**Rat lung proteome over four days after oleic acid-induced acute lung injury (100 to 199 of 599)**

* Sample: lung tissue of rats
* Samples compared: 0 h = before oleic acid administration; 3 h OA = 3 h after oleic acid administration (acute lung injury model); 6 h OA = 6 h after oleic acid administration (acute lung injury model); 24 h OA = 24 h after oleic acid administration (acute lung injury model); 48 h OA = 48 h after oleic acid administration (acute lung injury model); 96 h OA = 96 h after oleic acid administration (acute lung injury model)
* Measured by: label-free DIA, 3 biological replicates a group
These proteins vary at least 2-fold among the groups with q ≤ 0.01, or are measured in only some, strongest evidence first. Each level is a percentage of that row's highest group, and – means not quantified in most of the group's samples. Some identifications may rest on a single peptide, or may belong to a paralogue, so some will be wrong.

| symbol | accession | protein | 0 h | 3 h OA | 6 h OA | 24 h OA | 48 h OA | 96 h OA |
| --- | --- | --- | --- | --- | --- | --- | --- | --- |
| Habp2 | Q6L711 | Factor VII-activating protease | 23 | 100 | 83 | 27 | 27 | 13 |
| Sell | P30836 | L-selectin | 28 | 100 | 81 | 43 | 37 | 27 |
| P83121 | P83121 | Urinary protein 3 | 20 | 100 | 52 | 32 | 36 | 12 |
| Col16a1 | F1LND0 | Collagen type XVI alpha 1 chain | 37 | 23 | 19 | 63 | 100 | 41 |
| ENSRNOG00000071026 | F1LYU4 | Ig-like domain-containing protein | 11 | 73 | 90 | 47 | 100 | 13 |
| Mcemp1 | D4A545 | Mast cell-expressed membrane protein 1 | 22 | 100 | 82 | 39 | 40 | 30 |
| Afm | P36953 | Afamin | 17 | 100 | 67 | 29 | 37 | 14 |
| Stfa2 | D3ZAJ1 | Stefin A2 | 16 | 100 | 99 | 21 | 22 | 23 |
| Igf1 | P08025 | Insulin-like growth factor 1 | 24 | 87 | 100 | 42 | 31 | 19 |
| ENSRNOG00000070832 | A0A8I6GE36 | Ig-like domain-containing protein | 22 | 56 | 100 | 49 | 64 | 10 |
| Cfp | A6JZQ8 | Complement factor properdin | 23 | 93 | 100 | 43 | 59 | 24 |
| Azgp1 | Q63678 | Zinc-alpha-2-glycoprotein | 20 | 100 | 89 | 39 | 48 | 17 |
| Hk3 | P27926 | Hexokinase-3 | 27 | 91 | 75 | 57 | 100 | 52 |
| Trem3 | D3ZJA7 | Triggering receptor expressed on myeloid cells 3 | 20 | 100 | 71 | 26 | 27 | 21 |
| Ces1c | P10959 | Carboxylesterase 1C | 16 | 100 | 61 | 25 | 22 | 11 |
| Cpn2 | F1LQT4 | Carboxypeptidase N subunit 2 | 17 | 100 | 79 | 30 | 31 | 17 |
| Gpld1 | Q8R2H5 | Phosphatidylinositol-glycan-specific phospholipase D | 15 | 100 | 79 | 38 | 44 | 16 |
| Sqle | P52020 | Squalene monooxygenase | 36 | 31 | 40 | 74 | 100 | 42 |
| C4bpb | Q63515 | C4b-binding protein beta chain | 20 | 99 | 100 | 38 | 47 | 27 |
| Mark1 | O08678 | Serine/threonine-protein kinase MARK1 | 17 | 100 | 46 | 28 | 29 | 22 |
| Fcn1 | Q9WTS8 | Ficolin-1 | 25 | 100 | 72 | 35 | 36 | 29 |
| Adrb1 | P18090 | Beta-1 adrenergic receptor | 20 | 33 | 100 | 18 | 14 | 14 |
| Retreg1 | Q5FVM3 | Reticulophagy regulator 1 | 68 | 44 | 100 | 79 | 20 | 32 |
| Lipo1 | D3ZUQ1 | Lipase | 27 | 100 | 75 | 42 | 46 | 18 |
| Fdft1 | Q02769 | Squalene synthase | 32 | 25 | 33 | 62 | 100 | 19 |
| S100a8 | P50115 | Protein S100-A8 | 19 | 66 | 100 | 32 | 24 | 27 |
| Mug1 | Q03626 | Murinoglobulin-1 | 19 | 100 | 81 | 41 | 55 | 18 |
| Apobec1 | P38483 | C->U-editing enzyme APOBEC-1 | – | 13 | – | 22 | 100 | 22 |
| Spink1l | P09656 | Serine protease inhibitor Kazal-type 1-like | 12 | 100 | – | 26 | 40 | – |
| Sftpc | P11685 | Surfactant protein C | 45 | 29 | 35 | 76 | 100 | 47 |
| Chaf1b | Q4V8B4 | Chromatin assembly factor 1 subunit B | 17 | 63 | 25 | 50 | 100 | 22 |
| Slc2a3 | Q07647 | Solute carrier family 2, facilitated glucose transporter member 3 | 24 | 100 | 74 | 27 | 22 | 21 |
| Cxcl17 | D4A875 | C-X-C motif chemokine ligand 17 | 20 | 18 | 15 | 40 | 100 | 15 |
| Hrg | Q99PS8 | Histidine-rich glycoprotein | 21 | 100 | 71 | 36 | 45 | 20 |
| Ncf4 | A0A8I5ZNF3 | Neutrophil cytosolic factor 4 | 29 | 93 | 100 | 52 | 66 | 41 |
| Ifit1bl | A0A8I6APR1 | Interferon-induced protein with tetratricopeptide repeats 1B-like | 24 | 100 | 59 | 29 | 26 | 21 |
| A1m | Q63041 | Alpha-1-macroglobulin | 18 | 100 | 80 | 44 | 62 | 23 |
| P11517 | P11517 | Hemoglobin subunit beta-2 | 23 | 48 | 100 | 25 | 19 | 21 |
| Itih3 | Q63416 | Inter-alpha-trypsin inhibitor heavy chain H3 | 16 | 100 | 76 | 35 | 38 | 19 |
| Itgb3 | Q8R2H2 | Integrin beta-3 | 42 | 100 | 71 | 41 | 25 | 35 |
| Amy1 | A0A8I5ZU41 | Alpha-amylase | 24 | 100 | 69 | 29 | 29 | 19 |
| F12 | D3ZTE0 | Coagulation factor XII | 18 | 100 | 76 | 29 | 34 | 18 |
| LOC120095659 | F1M861 | Stefin-2-like | 19 | 100 | 96 | 24 | 25 | 26 |
| Agt | P01015 | Angiotensinogen | 23 | 100 | 96 | 38 | 33 | 17 |
| Plg | Q01177 | Plasminogen | 23 | 100 | 93 | 43 | 41 | 21 |
| ENSRNOG00000064589 | A0A8I6A4U0 | Ig-like domain-containing protein | 12 | 95 | 100 | 62 | 39 | 29 |
| Pla2g1b | P04055 | Phospholipase A2 | 17 | 100 | 44 | 86 | 97 | 30 |
| Serpina6 | P31211 | Corticosteroid-binding globulin | 18 | 100 | 74 | 23 | 32 | 16 |
| Epx | D3ZSY4 | Eosinophil peroxidase | 17 | 32 | 31 | 71 | 100 | 67 |
| Itih1 | F7EYX4 | Inter-alpha-trypsin inhibitor heavy chain H1 | 17 | 100 | 75 | 27 | 48 | 17 |
| Serpina1 | P17475 | Alpha-1-antiproteinase | 19 | 100 | 93 | 62 | 67 | 17 |
| Gc | P04276 | Vitamin D-binding protein | 22 | 100 | 97 | 37 | 47 | 19 |
| AABR07065823.2 | D3ZC54 | Ig-like domain-containing protein | 13 | 82 | 72 | 46 | 100 | 24 |
| Pros1 | P53813 | Vitamin K-dependent protein S | 22 | 77 | 100 | 40 | 43 | 25 |
| Cfi | Q9WUW3 | Complement factor I | 19 | 100 | 73 | 31 | 40 | 24 |
| Itih2 | A0A8I5ZVC4 | Inter-alpha-trypsin inhibitor heavy chain 2 | 19 | 100 | 79 | 27 | 41 | 18 |
| Fcrl1 | A0A8I6ASK6 | Fc receptor-like 1 | 16 | 100 | 80 | 31 | 58 | 14 |
| Mup4-ps1 | M0R8N5 | Major urinary protein 4, pseudogene 1 | 22 | 100 | 100 | 30 | 27 | 17 |
| Lbp | Q63313 | Lipopolysaccharide-binding protein | 27 | 81 | 100 | 37 | 48 | 28 |
| Igfals | P35859 | Insulin-like growth factor-binding protein complex acid labile subunit | 19 | 100 | 73 | 28 | 35 | 18 |
| Icoslg | F1LVL2 | Inducible T-cell co-stimulator ligand | 22 | 100 | 78 | 35 | 44 | 16 |
| Selenop | P25236 | Selenoprotein P | 19 | 100 | 58 | 33 | 36 | 19 |
| Cpb2 | Q9EQV9 | Carboxypeptidase B2 | 26 | 100 | 95 | 38 | 43 | 32 |
| Masp1 | Q8CHN8 | Mannan-binding lectin serine protease 1 | 26 | 97 | 100 | 35 | 39 | 30 |
| Ighm | A0A8I5YC45 | Immunoglobulin heavy constant epsilon | 19 | 100 | 87 | 33 | 63 | 17 |
| Cpn1 | Q9EQV8 | Carboxypeptidase N catalytic chain | 22 | 100 | 80 | 36 | 34 | 21 |
| Rab44 | F1M8M0 | RAB44, member RAS oncogene family | 28 | 91 | 100 | 52 | 50 | 33 |
| Q62713 | Q62713 | Neutrophil antibiotic peptide NP-3A | 14 | 100 | 76 | 32 | 36 | 15 |
| Cd68 | A0A8I5ZPU9 | Cd68 molecule | 28 | 45 | 35 | 55 | 100 | 66 |
| Tf | P12346 | Serotransferrin | 23 | 100 | 100 | 37 | 44 | 19 |
| Lgals3 | P08699 | Galectin-3 | 26 | 36 | 42 | 56 | 100 | 43 |
| Fetub | Q9QX79 | Fetuin-B | 19 | 100 | 71 | 24 | 40 | 18 |
| Fdps | P05369 | Farnesyl pyrophosphate synthase | 32 | 33 | 37 | 60 | 100 | 42 |
| F5 | A0A0G2K3W2 | Coagulation factor V | 35 | 100 | 76 | 44 | 26 | 31 |
| P20759 | P20759 | Ig gamma-1 chain C region | 15 | 95 | 100 | 42 | 61 | 22 |
| Cfhr4 | A0A0G2K975 | Complement factor H-related 4 | 26 | 98 | 100 | 46 | 53 | 31 |
| Masp2 | Q9JJS8 | Mannan-binding lectin serine protease 2 | 30 | 100 | 99 | 38 | 29 | 26 |
| P20762 | P20762 | Ig gamma-2C chain C region | 18 | 100 | 46 | 23 | 36 | 20 |
| Serpinf2 | F7FHF3 | Serpin family F member 2 | 24 | 100 | 85 | 65 | 95 | 29 |
| Aacs | Q9JMI1 | Acetoacetyl-CoA synthetase | 31 | 33 | 39 | 54 | 100 | 36 |
| C5 | P08650 | Complement C5 | 19 | 100 | 73 | 48 | 52 | 25 |
| Tsku | Q6QMY6 | Tsukushi | 24 | 91 | 100 | 38 | 44 | – |
| Fam3b | D4A1V2 | FAM3 metabolism regulating signaling molecule B | 27 | 23 | 34 | 62 | 100 | 44 |
| Pla2g7 | A6JJ35 | Platelet-activating factor acetylhydrolase | 26 | 100 | 68 | 56 | 94 | 31 |
| Lilrb3l | A0A0G2KBC9 | Leukocyte immunoglobulin-like receptor subfamily B member 3-like | 26 | 100 | 98 | 50 | 43 | 31 |
| Tnc | A0A0G2K1L0 | Tenascin C | 35 | 20 | 27 | 49 | 100 | 36 |
| Plbd1 | Q5U2V4 | Phospholipase B-like 1 | 26 | 100 | 97 | 39 | 58 | 43 |
| ENSRNOG00000064873 | A0A8I6ANR9 | Ig-like domain-containing protein | – | 27 | 100 | 15 | 33 | – |
| Slc7a2 | B5D5N9 | Cationic amino acid transporter 2 | 51 | 21 | 60 | 73 | 100 | 67 |
| Olfm4 | D3ZMI6 | Olfactomedin 4 | 19 | 100 | 91 | 36 | 68 | 22 |
| ENSRNOG00000065855 | A0A0G2JW41 | Ig-like domain-containing protein | 16 | 81 | 96 | 64 | 100 | 28 |
| Topbp1 | A0A8I6GFZ6 | DNA topoisomerase II binding protein 1 | 32 | 100 | 32 | 33 | 30 | 22 |
| Sh3d21 | A0A8I6AJ24 | SH3 domain containing 21 | 32 | 34 | 29 | 64 | 100 | 44 |
| Ahsg | P24090 | Alpha-2-HS-glycoprotein | 23 | 100 | 80 | 34 | 46 | 18 |
| Fcgbp | D3ZJF8 | Fc gamma binding protein | 20 | 100 | 56 | 47 | 68 | 18 |
| Rhd | O88298 | Blood group Rh(D) polypeptide | 51 | 100 | 80 | 42 | 26 | 51 |
| Pycr1 | A0A8I6AII4 | Pyrroline-5-carboxylate reductase | 17 | 30 | – | 60 | 100 | 27 |
| ENSRNOG00000062624 | A0A8I5ZQ08 | Protein max | 33 | 25 | – | 54 | 100 | 34 |
| Apoe | P02650 | Apolipoprotein E | 28 | 100 | 100 | 27 | 28 | 26 |
| F11 | A0A0G2K4I9 | Coagulation factor XI | 23 | 100 | 77 | 41 | 54 | 28 |